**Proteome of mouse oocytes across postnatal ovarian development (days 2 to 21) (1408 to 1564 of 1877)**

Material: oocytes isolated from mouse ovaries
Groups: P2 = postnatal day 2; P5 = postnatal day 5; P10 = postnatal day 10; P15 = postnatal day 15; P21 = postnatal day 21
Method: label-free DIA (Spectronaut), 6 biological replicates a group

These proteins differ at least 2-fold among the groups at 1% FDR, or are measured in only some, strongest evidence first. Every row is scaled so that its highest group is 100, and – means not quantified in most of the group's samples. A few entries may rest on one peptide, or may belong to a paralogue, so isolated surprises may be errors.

Pdzk1; P2 = 48, P5 = 89, P10 = 100, P15 = 79, P21 = 91
Nup155; P2 = 100, P5 = 52, P10 = 53, P15 = 39, P21 = 40
G3bp2; P2 = 50, P5 = 91, P10 = 100, P15 = 86, P21 = 78
Ttc4; P2 = 51, P5 = 80, P10 = 100, P15 = 59, P21 = 29
8030462N17Rik; P2 = 96, P5 = 100, P10 = 77, P15 = 58, P21 = 22
Dcxr; P2 = 40, P5 = 44, P10 = 38, P15 = 38, P21 = 100
Rps21; P2 = 100, P5 = 73, P10 = 64, P15 = 46, P21 = 46
Usp16; P2 = 64, P5 = 100, P10 = 67, P15 = 32, P21 = 43
Sub1; P2 = 74, P5 = 67, P10 = 48, P15 = 97, P21 = 100
Pih1d1; P2 = 70, P5 = 100, P10 = 94, P15 = 44, P21 = 37
Lman1; P2 = 55, P5 = 46, P10 = 51, P15 = 87, P21 = 100
Tmed3; P2 = 95, P5 = 61, P10 = 35, P15 = 63, P21 = 100
Sdf4; P2 = 58, P5 = 86, P10 = 100, P15 = 48, P21 = 31
Hras; P2 = 41, P5 = 66, P10 = 66, P15 = 100, P21 = 85
Rbmxl1; P2 = 100, P5 = 62, P10 = 55, P15 = 35, P21 = 38
Nudt16l1; P2 = 100, P5 = 28, P10 = 22, P15 = 19, P21 = 17
Prkd1; P2 = 35, P5 = 86, P10 = 100, P15 = 69, P21 = 58
Ythdf1; P2 = 53, P5 = 95, P10 = 100, P15 = 32, P21 = 13
Tprn; P2 = 32, P5 = 44, P10 = 62, P15 = 100, P21 = 92
Csnk1a1; P2 = 45, P5 = 59, P10 = 89, P15 = 86, P21 = 100
Rps3a; P2 = 100, P5 = 78, P10 = 64, P15 = 49, P21 = 48
Rps23; P2 = 100, P5 = 73, P10 = 61, P15 = 49, P21 = 45
Arfgef2; P2 = 85, P5 = 100, P10 = 73, P15 = 22, P21 = 30
Metap1; P2 = 100, P5 = 88, P10 = 71, P15 = 51, P21 = 41
Ube4a; P2 = 100, P5 = 64, P10 = 44, P15 = 43, P21 = 41
Raph1; P2 = 100, P5 = 32, P10 = 23, P15 = 27, P21 = 24
Thumpd3; P2 = 100, P5 = 38, P10 = 33, P15 = 23, P21 = 19
Agpat1; P2 = 100, P5 = 68, P10 = 43, P15 = 38, P21 = 38
Fig4; P2 = 44, P5 = 79, P10 = 99, P15 = 100, P21 = 91
Pdha1; P2 = 44, P5 = 56, P10 = 48, P15 = 89, P21 = 100
Abraxas2; P2 = 100, P5 = 68, P10 = 61, P15 = 52, P21 = 49
Znf428; P2 = 87, P5 = 93, P10 = 100, P15 = 41, P21 = 40
Pfn1; P2 = 50, P5 = 84, P10 = 87, P15 = 100, P21 = 94
Hnrnph3; P2 = 100, P5 = 82, P10 = 85, P15 = 52, P21 = 45
Sptan1; P2 = 88, P5 = 100, P10 = 69, P15 = 54, P21 = 45
Csnk1e; P2 = 46, P5 = 51, P10 = 42, P15 = 79, P21 = 100
Smad2; P2 = 100, P5 = 73, P10 = 75, P15 = 37, P21 = 43
Nat9; P2 = 100, P5 = 85, P10 = 66, P15 = 41, P21 = 31
Lipt2; P2 = 100, P5 = 53, P10 = 52, P15 = 38, P21 = 40
Ssr4; P2 = 77, P5 = 100, P10 = 76, P15 = 49, P21 = 33
Aak1; P2 = 100, P5 = 74, P10 = 62, P15 = 42, P21 = 41
Rala; P2 = 51, P5 = 41, P10 = 40, P15 = 100, P21 = 99
Chmp5; P2 = 64, P5 = 44, P10 = 41, P15 = 74, P21 = 100
Atl3; P2 = 49, P5 = 48, P10 = 52, P15 = 88, P21 = 100
Spcs2; P2 = 100, P5 = 84, P10 = 78, P15 = 51, P21 = 41
Kif5c; P2 = 37, P5 = 74, P10 = 100, P15 = 73, P21 = 70
Eno1; P2 = 48, P5 = 56, P10 = 64, P15 = 100, P21 = 95
Nfxl1; P2 = 44, P5 = 52, P10 = 54, P15 = 84, P21 = 100
Rps4x; P2 = 100, P5 = 81, P10 = 65, P15 = 51, P21 = 49
Baiap2l1; P2 = 43, P5 = 77, P10 = 100, P15 = 48, P21 = 38
Map3k6; P2 = 29, P5 = 73, P10 = 100, P15 = 48, P21 = 56
Edem2; P2 = 22, P5 = 47, P10 = 51, P15 = 69, P21 = 100
Ddx6; P2 = 49, P5 = 65, P10 = 81, P15 = 100, P21 = 96
Ndufa6; P2 = 100, P5 = 75, P10 = 69, P15 = 53, P21 = 46
Csnk2b; P2 = 100, P5 = 54, P10 = 48, P15 = 45, P21 = 40
Ap3d1; P2 = 62, P5 = 100, P10 = 89, P15 = 52, P21 = 43
Arhgef18; P2 = 56, P5 = 100, P10 = 98, P15 = 51, P21 = 40
Rnh1; P2 = 64, P5 = 100, P10 = 76, P15 = 52, P21 = 42
Becn1; P2 = 46, P5 = 46, P10 = 55, P15 = 97, P21 = 100
Wdr62; P2 = 71, P5 = 92, P10 = 100, P15 = 27, P21 = 47
Ncbp2; P2 = 100, P5 = 68, P10 = 40, P15 = 32, P21 = 28
Asb6; P2 = 38, P5 = 65, P10 = 55, P15 = 80, P21 = 100
Rbx1; P2 = 39, P5 = 56, P10 = 74, P15 = 90, P21 = 100
Impdh2; P2 = 53, P5 = 44, P10 = 69, P15 = 100, P21 = 83
Zdhhc13; P2 = 100, P5 = 36, P10 = 33, P15 = 59, P21 = 79
Mki67; P2 = 23, P5 = 100, P10 = 63, P15 = 50, P21 = 52
Ppp6r1; P2 = 42, P5 = 57, P10 = 86, P15 = 100, P21 = 84
Dpp3; P2 = 100, P5 = 55, P10 = 46, P15 = 43, P21 = 47
Ndufb3; P2 = 100, P5 = 74, P10 = 64, P15 = 51, P21 = 45
Chordc1; P2 = 40, P5 = 49, P10 = 60, P15 = 71, P21 = 100
Mospd2; P2 = 36, P5 = 76, P10 = 100, P15 = 90, P21 = 78
Dmxl2; P2 = 89, P5 = 100, P10 = 87, P15 = 52, P21 = 47
Marchf7; P2 = 24, P5 = 51, P10 = 100, P15 = 68, P21 = 56
Gosr1; P2 = 100, P5 = 45, P10 = 35, P15 = 35, P21 = 47
Aifm1; P2 = 54, P5 = 47, P10 = 75, P15 = 100, P21 = 100
Ptges2; P2 = 100, P5 = 37, P10 = 32, P15 = 17, P21 = 28
Rpl13a; P2 = 100, P5 = 100, P10 = 76, P15 = 56, P21 = 46
Rimklb; P2 = 34, P5 = 84, P10 = 100, P15 = 63, P21 = 46
Csnk1g3; P2 = 31, P5 = 59, P10 = 76, P15 = 100, P21 = 86
Actbl2; P2 = 43, P5 = 68, P10 = 81, P15 = 100, P21 = 74
Mapk8; P2 = 39, P5 = 73, P10 = 100, P15 = 88, P21 = 67
Gm49486; P2 = 32, P5 = 84, P10 = 100, P15 = 85, P21 = 71
Trmt11; P2 = 94, P5 = 37, P10 = 56, P15 = 93, P21 = 100
Snx5; P2 = 100, P5 = 55, P10 = 36, P15 = 14, P21 = 14
Atad3a; P2 = 100, P5 = 51, P10 = 45, P15 = 42, P21 = 44
Cox7c; P2 = 79, P5 = 94, P10 = 100, P15 = 51, P21 = 40
Uggt1; P2 = 42, P5 = 50, P10 = 51, P15 = 90, P21 = 100
Mtfr2; P2 = 31, P5 = 68, P10 = 100, P15 = 74, P21 = 93
Itfg1; P2 = 28, P5 = 70, P10 = 63, P15 = 100, P21 = 68
Rnmt; P2 = 100, P5 = 45, P10 = 44, P15 = 59, P21 = 52
Ube2q1; P2 = 27, P5 = 33, P10 = 45, P15 = 73, P21 = 100
Ranbp3; P2 = 100, P5 = 81, P10 = 71, P15 = 46, P21 = 31
Atp5c1; P2 = 100, P5 = 56, P10 = 49, P15 = 56, P21 = 64
Calm1/Calm2/Calm3; P2 = 38, P5 = 52, P10 = 64, P15 = 100, P21 = 84
Supv3l1; P2 = 100, P5 = 49, P10 = 45, P15 = 34, P21 = 35
Osbpl10; P2 = 34, P5 = 69, P10 = 100, P15 = 70, P21 = 74
Rps20; P2 = 100, P5 = 74, P10 = 67, P15 = 50, P21 = 49
Fyco1; P2 = 40, P5 = 69, P10 = 100, P15 = 55, P21 = 48
Polr3a; P2 = 100, P5 = 82, P10 = 80, P15 = 41, P21 = 32
Pdia6; P2 = 48, P5 = 63, P10 = 59, P15 = 75, P21 = 100
Usp8; P2 = 90, P5 = 100, P10 = 96, P15 = 43, P21 = 49
U2surp; P2 = 100, P5 = 47, P10 = 33, P15 = 23, P21 = 13
Nubpl; P2 = 100, P5 = 54, P10 = 43, P15 = 50, P21 = 52
Ndufs4; P2 = 100, P5 = 70, P10 = 59, P15 = 40, P21 = 40
Tfg; P2 = 73, P5 = 81, P10 = 100, P15 = 44, P21 = 35
Ptpn23; P2 = 100, P5 = 87, P10 = 69, P15 = 45, P21 = 48
Rpa2; P2 = 100, P5 = 58, P10 = 50, P15 = 64, P21 = 68
Gfm2; P2 = 100, P5 = 65, P10 = 44, P15 = 43, P21 = 48
Stx2; P2 = 29, P5 = 24, P10 = 22, P15 = 51, P21 = 100
Kif14; P2 = 48, P5 = 95, P10 = 100, P15 = 86, P21 = 83
Esd; P2 = 100, P5 = 64, P10 = 52, P15 = 55, P21 = 50
Rps25; P2 = 100, P5 = 77, P10 = 62, P15 = 52, P21 = 50
Mesd; P2 = 85, P5 = 47, P10 = 46, P15 = 95, P21 = 100
Fam98a; P2 = 48, P5 = 97, P10 = 100, P15 = 70, P21 = 58
Acat2; P2 = 100, P5 = 72, P10 = 54, P15 = 47, P21 = 63
Cers6; P2 = 43, P5 = 66, P10 = 57, P15 = 91, P21 = 100
Fam136a; P2 = 100, P5 = 54, P10 = 39, P15 = 19, P21 = 21
Aprt; P2 = 100, P5 = 34, P10 = 33, P15 = 60, P21 = 89
Tmed4; P2 = 100, P5 = 54, P10 = 39, P15 = 31, P21 = 19
Surf4; P2 = 43, P5 = 48, P10 = 49, P15 = 88, P21 = 100
Parg; P2 = 100, P5 = 96, P10 = 93, P15 = 71, P21 = 48
Eif3e; P2 = 100, P5 = 78, P10 = 80, P15 = 64, P21 = 43
Rps14; P2 = 100, P5 = 71, P10 = 57, P15 = 42, P21 = 41
Sephs2; P2 = 34, P5 = 35, P10 = 44, P15 = 100, P21 = 93
Asf1a; P2 = 61, P5 = 32, P10 = 36, P15 = 100, P21 = 78
Tkt; P2 = 85, P5 = 100, P10 = 91, P15 = 44, P21 = 64
Cd9; P2 = 35, P5 = 52, P10 = 100, P15 = 35, P21 = 17
Acads; P2 = 100, P5 = 56, P10 = 47, P15 = 44, P21 = 43
Nae1; P2 = 56, P5 = 45, P10 = 47, P15 = 82, P21 = 100
Sec11a; P2 = 100, P5 = 74, P10 = 64, P15 = 47, P21 = 48
Scfd2; P2 = 47, P5 = 50, P10 = 51, P15 = 74, P21 = 100
Ap1m1; P2 = 50, P5 = 59, P10 = 67, P15 = 99, P21 = 100
Rap1a; P2 = 62, P5 = 48, P10 = 60, P15 = 95, P21 = 100
Lasp1; P2 = 40, P5 = 28, P10 = 68, P15 = 100, P21 = 54
Dock1; P2 = 27, P5 = 64, P10 = 100, P15 = 45, P21 = 47
Oxa1l; P2 = 100, P5 = 54, P10 = 49, P15 = 53, P21 = 44
Armc6; P2 = 100, P5 = 54, P10 = 54, P15 = 50, P21 = 28
Rab3a; P2 = 83, P5 = 74, P10 = 29, P15 = 43, P21 = 100
Ttn; P2 = 69, P5 = 64, P10 = 100, P15 = 53, P21 = 45
Grb2; P2 = 50, P5 = 49, P10 = 63, P15 = 100, P21 = 100
Tmed9; P2 = 48, P5 = 57, P10 = 53, P15 = 85, P21 = 100
Rdh14; P2 = 100, P5 = 68, P10 = 66, P15 = 54, P21 = 49
Ubl7; P2 = 100, P5 = 41, P10 = 38, P15 = 68, P21 = 64
Lyrm4; P2 = 66, P5 = 37, P10 = 42, P15 = 81, P21 = 100
Ndufs5; P2 = 100, P5 = 83, P10 = 65, P15 = 46, P21 = 40
Trim24; P2 = 100, P5 = 84, P10 = 77, P15 = 42, P21 = 45
Rab12; P2 = 36, P5 = 74, P10 = 76, P15 = 89, P21 = 100
Rps15a; P2 = 100, P5 = 81, P10 = 64, P15 = 46, P21 = 47
Exosc4; P2 = 100, P5 = 37, P10 = 42, P15 = 45, P21 = 38
Asz1; P2 = 66, P5 = 42, P10 = 86, P15 = 100, P21 = 83
Stk24; P2 = 100, P5 = 75, P10 = 94, P15 = 51, P21 = 43
Zfhx3; P2 = 23, P5 = 30, P10 = 53, P15 = 96, P21 = 100
Syne2; P2 = 35, P5 = 100, P10 = 96, P15 = 39, P21 = 68
Srrm2; P2 = 100, P5 = 79, P10 = 70, P15 = 47, P21 = 51
Swi5; P2 = 54, P5 = 49, P10 = 39, P15 = 87, P21 = 100
Trappc9; P2 = 100, P5 = 89, P10 = 62, P15 = 40, P21 = 39
Ckm; P2 = 15, P5 = 33, P10 = 28, P15 = 27, P21 = 100